# Protein levels in brain cytosol and membrane fractions of aged female and male human APOE4 and APOE3 knock-in mice (rows 1–164 of 1318)

The mouse Apoe gene was replaced by human APOE3, the common allele, or APOE4, the strongest genetic risk factor for late-onset Alzheimer's disease. Right brain hemispheres from 18-month-old mice were collected after PBS perfusion and separated by centrifugation into cytosolic and membrane fractions. The animals had been given heavy water so that protein turnover could also be followed.

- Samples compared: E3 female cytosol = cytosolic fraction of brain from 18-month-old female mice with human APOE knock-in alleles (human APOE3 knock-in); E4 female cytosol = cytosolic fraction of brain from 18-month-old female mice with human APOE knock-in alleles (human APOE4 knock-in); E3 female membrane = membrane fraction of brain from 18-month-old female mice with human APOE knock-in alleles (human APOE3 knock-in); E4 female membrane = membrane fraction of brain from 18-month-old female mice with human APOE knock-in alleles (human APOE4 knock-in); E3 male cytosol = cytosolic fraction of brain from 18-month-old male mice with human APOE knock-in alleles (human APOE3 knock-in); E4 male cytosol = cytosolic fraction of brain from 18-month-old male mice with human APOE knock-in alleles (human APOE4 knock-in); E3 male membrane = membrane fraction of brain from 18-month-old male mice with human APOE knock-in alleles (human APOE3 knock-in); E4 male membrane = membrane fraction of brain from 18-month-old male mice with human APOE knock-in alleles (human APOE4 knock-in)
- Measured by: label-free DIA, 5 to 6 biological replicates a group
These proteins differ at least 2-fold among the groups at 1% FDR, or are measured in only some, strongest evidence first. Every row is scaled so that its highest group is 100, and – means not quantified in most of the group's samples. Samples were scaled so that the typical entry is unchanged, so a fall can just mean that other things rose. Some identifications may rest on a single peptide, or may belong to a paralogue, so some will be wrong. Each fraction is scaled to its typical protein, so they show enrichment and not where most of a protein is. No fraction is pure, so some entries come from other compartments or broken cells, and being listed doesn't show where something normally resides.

| gene name | accession | E3 female cytosol | E4 female cytosol | E3 female membrane | E4 female membrane | E3 male cytosol | E4 male cytosol | E3 male membrane | E4 male membrane |
| --- | --- | --- | --- | --- | --- | --- | --- | --- | --- |
| Ndufa4 | Q62425 | <1 | 1 | 79 | 74 | 2 | 2 | 89 | 100 |
| Cox5a | P12787 | <1 | 2 | 93 | 88 | 1 | 2 | 100 | 93 |
| Atp5f1c | Q91VR2 | 3 | 6 | 73 | 74 | 1 | 1 | 96 | 100 |
| Ndufa12 | Q7TMF3 | <1 | 3 | 61 | 61 | 2 | 2 | 82 | 100 |
| Slc25a5 | P51881 | <1 | 2 | 71 | 69 | 2 | 2 | 88 | 100 |
| Slc25a11 | Q9CR62 | 6 | 8 | 99 | 100 | 1 | 1 | 76 | 83 |
| Ndufa8 | Q9DCJ5 | 1 | 3 | 100 | 92 | 2 | 2 | 67 | 71 |
| Uqcrfs1 | Q9CR68 | 2 | 3 | 69 | 68 | 2 | 3 | 100 | 97 |
| Slc25a4 | P48962 | <1 | 3 | 57 | 61 | 2 | 2 | 88 | 100 |
| Cox4i1 | P19783 | <1 | 3 | 80 | 81 | 2 | 2 | 100 | 99 |
| Ndufv2 | Q9D6J6 | 3 | 5 | 100 | 100 | 2 | 2 | 71 | 70 |
| Uqcrc1 | Q9CZ13 | 2 | 4 | 76 | 74 | 3 | 3 | 90 | 100 |
| Plp1 | P60202 | 1 | 2 | 78 | 89 | 3 | 2 | 100 | 96 |
| Negr1 | Q80Z24 | 10 | 11 | 98 | 87 | 2 | 2 | 88 | 100 |
| Slc25a3 | Q8VEM8 | 1 | 3 | 69 | 70 | 3 | 3 | 89 | 100 |
| Nudt3 | Q9JI46 | 94 | 95 | 3 | 2 | 83 | 100 | 15 | 16 |
| Atp5f1b | P56480 | 3 | 6 | 100 | 98 | 3 | 3 | 79 | 77 |
| Atp5po | Q9DB20 | 2 | 3 | 97 | 94 | 1 | 1 | 93 | 100 |
| Atp5pb | Q9CQQ7 | 1 | 2 | 100 | 83 | 1 | 2 | 53 | 52 |
| Cyc1 | Q9D0M3 | 2 | 5 | 87 | 83 | 3 | 3 | 100 | 100 |
| Mtch2 | Q791V5 | 4 | 8 | 100 | 99 | 3 | 2 | 71 | 73 |
| Atp5f1a | Q03265 | 3 | 7 | 100 | 100 | 3 | 3 | 69 | 75 |
| Sfxn5 | Q925N0 | 2 | 4 | 84 | 83 | 3 | 4 | 94 | 100 |
| Ndufv1 | Q91YT0 | 3 | 5 | 100 | 99 | 2 | 2 | 66 | 68 |
| Mog | Q61885 | 2 | 2 | 87 | 84 | 2 | 2 | 88 | 100 |
| Mtco2 | P00405 | 2 | 6 | 100 | 93 | 3 | 3 | 94 | 87 |
| Actn1 | Q7TPR4 | 9 | 10 | 97 | 100 | 3 | 3 | 71 | 76 |
| Ndufs2 | Q91WD5 | 3 | 4 | 67 | 68 | 5 | 4 | 97 | 100 |
| Vdac3 | Q60931 | 2 | 6 | 79 | 78 | 3 | 2 | 90 | 100 |
| Atp5pd | Q9DCX2 | 1 | 3 | 93 | 87 | <1 | <1 | 87 | 100 |
| Sfxn3 | Q91V61 | 2 | 6 | 88 | 86 | 3 | 3 | 98 | 100 |
| Ndufs1 | Q91VD9 | 2 | 6 | 100 | 98 | 3 | 3 | 93 | 99 |
| Syngap1 | F6SEU4 | 7 | 9 | 100 | 91 | 4 | 5 | 82 | 85 |
| Mtnd4 | P03911 | 2 | 8 | 98 | 100 | 2 | 2 | 78 | 74 |
| Ass1 | P16460 | 74 | 80 | 4 | 4 | 96 | 100 | 13 | 13 |
| H4c1 | P62806 | 1 | 2 | 91 | 90 | <1 | 1 | 84 | 100 |
| Slc25a12 | Q8BH59 | 3 | 7 | 100 | 99 | 3 | 3 | 73 | 79 |
| Sirt2 | Q8VDQ8 | 11 | 12 | 100 | 99 | 5 | 5 | 35 | 38 |
| Gpd2 | Q64521 | 3 | 4 | 100 | 98 | 4 | 4 | 66 | 67 |
| Calb2 | Q08331 | 76 | 75 | 5 | 5 | 88 | 100 | 5 | 4 |
| Vdac1 | Q60932 | 5 | 10 | 67 | 66 | 3 | 3 | 94 | 100 |
| Vdac2 | Q60930 | 4 | 9 | 78 | 75 | 4 | 3 | 97 | 100 |
| Uqcrc2 | Q9DB77 | 2 | 5 | 84 | 85 | 3 | 3 | 93 | 100 |
| Fabp7 | P51880 | 46 | 42 | 6 | 6 | 91 | 100 | 6 | 6 |
| Cnp | P16330 | 9 | 10 | 100 | 92 | 6 | 6 | 80 | 84 |
| H1-4 | P43274 | 3 | 4 | 71 | 73 | 5 | 6 | 100 | 98 |
| Cd47 | Q61735 | 10 | 17 | 100 | 94 | 4 | 3 | 53 | 54 |
| Pgp | Q8CHP8 | 50 | 43 | 7 | 7 | 100 | 92 | 15 | 13 |
| Jup | Q02257 | 6 | 10 | 100 | 95 | 3 | 3 | 74 | 74 |
| Ctnnd2 | O35927 | 13 | 21 | 100 | 98 | 4 | 4 | 75 | 71 |
| Pdxp | P60487 | 74 | 75 | 7 | 8 | 100 | 92 | 14 | 14 |
| Maob | Q8BW75 | 9 | 12 | 88 | 89 | 7 | 8 | 100 | 93 |
| Dlg4 | Q62108 | 16 | 19 | 100 | 98 | 8 | 8 | 69 | 75 |
| Sptan1 | P16546 | 23 | 26 | 100 | 96 | 8 | 8 | 83 | 84 |
| Arhgdia | Q99PT1 | 60 | 61 | 7 | 7 | 83 | 100 | 14 | 15 |
| Rap2b | P61226 | 15 | 22 | 100 | 98 | 4 | 5 | 44 | 51 |
| Fabp3 | P11404 | 45 | 44 | 4 | 4 | 97 | 100 | 17 | 16 |
| Impa1 | O55023 | 76 | 74 | 8 | 8 | 100 | 87 | 11 | 11 |
| Cacna2d1 | O08532 | 15 | 17 | 100 | 99 | 8 | 8 | 82 | 90 |
| Baiap2 | Q8BKX1 | 14 | 15 | 100 | 91 | 9 | 9 | 68 | 73 |
| Sptbn1 | Q62261 | 17 | 21 | 100 | 95 | 7 | 8 | 56 | 60 |
| Snca | O55042 | 48 | 37 | 8 | 7 | 100 | 81 | 11 | 11 |
| Hk1 | P17710 | 24 | 29 | 98 | 100 | 10 | 9 | 64 | 70 |
| Cisd1 | Q91WS0 | 5 | 7 | 79 | 76 | 4 | 5 | 93 | 100 |
| Prdx6 | O08709 | 79 | 69 | 9 | 10 | 80 | 100 | 12 | 12 |
| Sod1 | P08228 | 83 | 80 | 9 | 10 | 100 | 94 | 14 | 14 |
| Psip1 | Q99JF8 | 7 | 7 | 75 | 75 | 9 | 11 | 100 | 97 |
| Hint1 | P70349 | 63 | 50 | 9 | 9 | 99 | 100 | 13 | 13 |
| Usp14 | Q9JMA1 | 100 | 89 | 8 | 9 | 96 | 89 | 19 | 19 |
| Isyna1 | Q9JHU9 | 100 | 82 | 18 | 17 | 82 | 71 | 9 | 9 |
| Isoc1 | Q91V64 | 100 | 85 | 23 | 23 | 77 | 73 | 8 | 7 |
| Mdh1 | P14152 | 81 | 75 | 10 | 10 | 100 | 88 | 16 | 17 |
| Lta4h | P24527 | 89 | 80 | 9 | 9 | 100 | 99 | 18 | 17 |
| Pebp1 | P70296 | 89 | 81 | 10 | 10 | 100 | 94 | 16 | 16 |
| Eif3e | P60229 | 90 | 87 | 24 | 26 | 90 | 100 | 12 | 10 |
| Adam23 | Q9R1V7 | 12 | 14 | 100 | 97 | 7 | 8 | 94 | 88 |
| Got1 | P05201 | 100 | 98 | 13 | 13 | 74 | 73 | 11 | 11 |
| Alb | P07724 | 46 | 32 | 6 | 5 | 100 | 99 | 10 | 8 |
| Mbp | P04370 | 9 | 8 | 100 | 99 | 7 | 6 | 99 | 94 |
| Ppa1 | Q9D819 | 60 | 56 | 11 | 12 | 100 | 94 | 25 | 24 |
| Gpm6b | P35803 | 6 | 10 | 76 | 86 | 6 | 6 | 100 | 92 |
| Ahcy | P50247 | 62 | 59 | 11 | 12 | 100 | 91 | 17 | 17 |
| Pak1 | O88643 | 79 | 72 | 11 | 11 | 100 | 100 | 20 | 20 |
| Ldhb | P16125 | 78 | 74 | 11 | 12 | 100 | 90 | 16 | 17 |
| Cndp2 | Q9D1A2 | 64 | 55 | 11 | 12 | 100 | 89 | 17 | 17 |
| Sdha | Q8K2B3 | 8 | 12 | 98 | 100 | 24 | 25 | 52 | 58 |
| Tmod2 | Q9JKK7 | 14 | 13 | 47 | 45 | 7 | 7 | 100 | 98 |
| Dpp10 | Q6NXK7 | 12 | 21 | 100 | 93 | 4 | 4 | 37 | 38 |
| Scarb2 | O35114 | 8 | 14 | 89 | 100 | 5 | 6 | 78 | 75 |
| Hprt1 | P00493 | 81 | 75 | 11 | 11 | 89 | 100 | 18 | 17 |
| Gng3 | P63216 | 17 | 25 | 82 | 79 | 5 | 4 | 97 | 100 |
| Pygb | Q8CI94 | 100 | 99 | 16 | 17 | 63 | 59 | 12 | 12 |
| Fis1 | Q9CQ92 | 18 | 21 | 100 | 100 | 8 | 8 | 72 | 75 |
| Homer1 | Q9Z2Y3 | 15 | 13 | 100 | 91 | 10 | 11 | 51 | 52 |
| Slc2a1 | P17809 | 8 | 15 | 95 | 100 | 8 | 6 | 78 | 73 |
| Otub1 | Q7TQI3 | 84 | 74 | 11 | 12 | 96 | 100 | 11 | 11 |
| Cmpk1 | Q9DBP5 | 67 | 63 | 12 | 13 | 100 | 93 | 22 | 22 |
| Pi4ka | E9Q3L2 | 16 | 22 | 95 | 100 | 6 | 7 | 63 | 65 |
| Pfn1 | P62962 | 100 | 85 | 11 | 11 | 100 | 94 | 18 | 17 |
| Pdxk | Q8K183 | 81 | 78 | 14 | 15 | 98 | 100 | 13 | 12 |
| Adk | P55264 | 89 | 98 | 13 | 12 | 100 | 98 | 12 | 12 |
| Hba | P01942 | 30 | 28 | 4 | 3 | 100 | 77 | 8 | 7 |
| Asrgl1 | Q8C0M9 | 48 | 43 | 11 | 12 | 100 | 97 | 19 | 19 |
| Carhsp1 | Q9CR86 | 64 | 57 | 15 | 17 | 100 | 89 | 10 | 11 |
| Adam22 | Q9R1V6 | 10 | 21 | 100 | 93 | 7 | 5 | 62 | 71 |
| Asah1 | Q9WV54 | 17 | 19 | 99 | 100 | 13 | 12 | 53 | 55 |
| Acp1 | Q9D358 | 55 | 48 | 3 | 4 | 100 | 99 | 13 | 13 |
| Tpi1 | P17751 | 94 | 88 | 13 | 13 | 100 | 91 | 19 | 20 |
| Pip4k2b | Q80XI4 | 100 | 88 | 9 | 10 | 86 | 86 | 61 | 63 |
| Srcin1 | Q9QWI6 | 8 | 14 | 100 | 100 | 7 | 6 | 58 | 63 |
| Rida | P52760 | 63 | 63 | 12 | 12 | 100 | 92 | 19 | 18 |
| Dusp3 | Q9D7X3 | 100 | 83 | 12 | 12 | 81 | 71 | 17 | 17 |
| Mat2a | Q3THS6 | 92 | 85 | 14 | 13 | 100 | 100 | 21 | 21 |
| Glrx3 | Q9CQM9 | 100 | 92 | 12 | 12 | 77 | 74 | 17 | 17 |
| Gk | Q64516 | 13 | 17 | 85 | 91 | 16 | 15 | 97 | 100 |
| Gria2 | P23819 | 11 | 15 | 100 | 91 | 6 | 7 | 70 | 69 |
| Septin2 | P42208 | 31 | 32 | 96 | 100 | 15 | 13 | 55 | 54 |
| Gfap | P03995 | 6 | 8 | 93 | 100 | 5 | 5 | 73 | 77 |
| Pkm | P52480 | 96 | 89 | 12 | 13 | 100 | 91 | 21 | 23 |
| Stat3 | P42227 | 35 | 31 | 7 | 5 | 100 | 96 | 10 | 6 |
| Add2 | Q9QYB8 | 25 | 32 | 55 | 50 | 9 | 10 | 100 | 100 |
| Txnrd1 | Q9JMH6 | 100 | 93 | 14 | 13 | 94 | 90 | 16 | 15 |
| Vamp2 | P63044 | 27 | 25 | 93 | 92 | 6 | 8 | 87 | 100 |
| Camk2b | P28652 | 19 | 23 | 100 | 94 | 10 | 9 | 71 | 81 |
| Map2k1 | P31938 | 64 | 59 | 14 | 15 | 90 | 100 | 20 | 22 |
| Eif4a1 | P60843 | 36 | 16 | 3 | 4 | 100 | 96 | 5 | 5 |
| Cadps2 | Q8BYR5 | 93 | 100 | 7 | 7 | 9 | 8 | 42 | 42 |
| Rap1b | Q99JI6 | 13 | 15 | 95 | 100 | 4 | 5 | 53 | 61 |
| Mat2b | Q99LB6 | 100 | 98 | 14 | 18 | 52 | 52 | 13 | 11 |
| Syt5 | Q9R0N5 | 8 | 7 | 45 | 47 | 9 | 10 | 90 | 100 |
| Mybbp1a | Q7TPV4 | 3 | 4 | 27 | 28 | 7 | 8 | 100 | 98 |
| Ablim1 | Q8K4G5 | 8 | 13 | 88 | 85 | 50 | 51 | 100 | 100 |
| Pde10a | Q8CA95 | 23 | 27 | 100 | 90 | 11 | 11 | 47 | 51 |
| Pafah1b2 | Q61206 | 100 | 83 | 15 | 16 | 82 | 70 | 14 | 15 |
| Cadm4 | Q8R464 | 8 | 11 | 81 | 82 | 19 | 15 | 95 | 100 |
| Tkt | P40142 | 100 | 100 | 14 | 13 | 62 | 58 | 22 | 23 |
| Plec | Q9QXS1 | 14 | 18 | 94 | 95 | 16 | 15 | 92 | 100 |
| Nme1 | P15532 | 89 | 82 | 15 | 15 | 100 | 100 | 25 | 23 |
| Adgrl3 | Q80TS3 | 16 | 19 | 100 | 93 | 13 | 11 | 65 | 69 |
| Ablim2 | Q8BL65 | 11 | 12 | 63 | 61 | 13 | 9 | 100 | 100 |
| Flot1 | O08917 | 12 | 25 | 97 | 100 | 5 | 5 | 66 | 65 |
| Aldoc | P05063 | 97 | 100 | 18 | 20 | 66 | 64 | 13 | 13 |
| Gpm6a | P35802 | 6 | 11 | 58 | 52 | 6 | 6 | 100 | 95 |
| Nt5c | Q9JM14 | 79 | 74 | 12 | 12 | 97 | 100 | 12 | 13 |
| Cntn2 | Q61330 | 13 | 16 | 96 | 100 | 12 | 12 | 74 | 77 |
| Rgs7 | O54829 | 20 | 21 | 63 | 63 | 13 | 13 | 100 | 99 |
| Ckmt1 | P30275 | 15 | 18 | 100 | 87 | 17 | 18 | 46 | 46 |
| Ube2v2 | Q9D2M8 | 71 | 78 | 4 | 4 | 86 | 100 | 17 | 18 |
| Fkbp1a | P26883 | 53 | 45 | 9 | 10 | 100 | 86 | 13 | 15 |
| Rap2a | Q80ZJ1 | 12 | 22 | 100 | 98 | 7 | 7 | 54 | 60 |
| Hcn2 | O88703 | 7 | 10 | 83 | 81 | 9 | 8 | 97 | 100 |
| Hnrnpa3 | Q8BG05 | 10 | 13 | 75 | 82 | 11 | 14 | 100 | 100 |
| Arl3 | Q9WUL7 | 94 | 84 | 33 | 32 | 100 | 87 | 16 | 15 |
| Btf3l4 | Q9CQH7 | 25 | 27 | 100 | 90 | 18 | 18 | 7 | 8 |
| Prdx2 | Q61171 | 95 | 100 | 18 | 16 | 79 | 75 | 15 | 15 |
| Inpp1 | P49442 | 100 | 98 | 16 | 16 | 63 | 66 | 11 | 11 |
| Ube2l3 | P68037 | 73 | 67 | 16 | 16 | 100 | 98 | 16 | 17 |
| Nme2 | Q01768 | 46 | 45 | 11 | 11 | 100 | 98 | 17 | 16 |
| Btbd17 | Q9DB72 | 30 | 41 | 100 | 95 | 10 | 8 | 80 | 75 |
| Atp2b4 | Q6Q477 | 10 | 18 | 68 | 66 | 5 | 5 | 95 | 100 |
| Rpsa | P14206 | 95 | 100 | 61 | 62 | 93 | 88 | 18 | 16 |
| Serpinb6 | Q60854 | 55 | 65 | 8 | 6 | 100 | 88 | 16 | 15 |
| Hadhb | Q99JY0 | 14 | 17 | 66 | 65 | 17 | 14 | 99 | 100 |
| Uchl1 | Q9R0P9 | 63 | 54 | 10 | 10 | 86 | 100 | 21 | 21 |

Mitochondrial inner-membrane carriers (Slc25a3, Slc25a4, Slc25a5, Slc25a11) and subunits of complexes I, III and IV and ATP synthase dominate the membrane fractions, together with myelin Plp1 and Mog, whereas Nudt3, Acot2 and fascin are mainly cytosolic. For most proteins E4 and E3 values differ little within the same sex and fraction. The sexes were handled as separate sets, and the membrane pellet is a crude fraction, so differences between sexes should be read cautiously.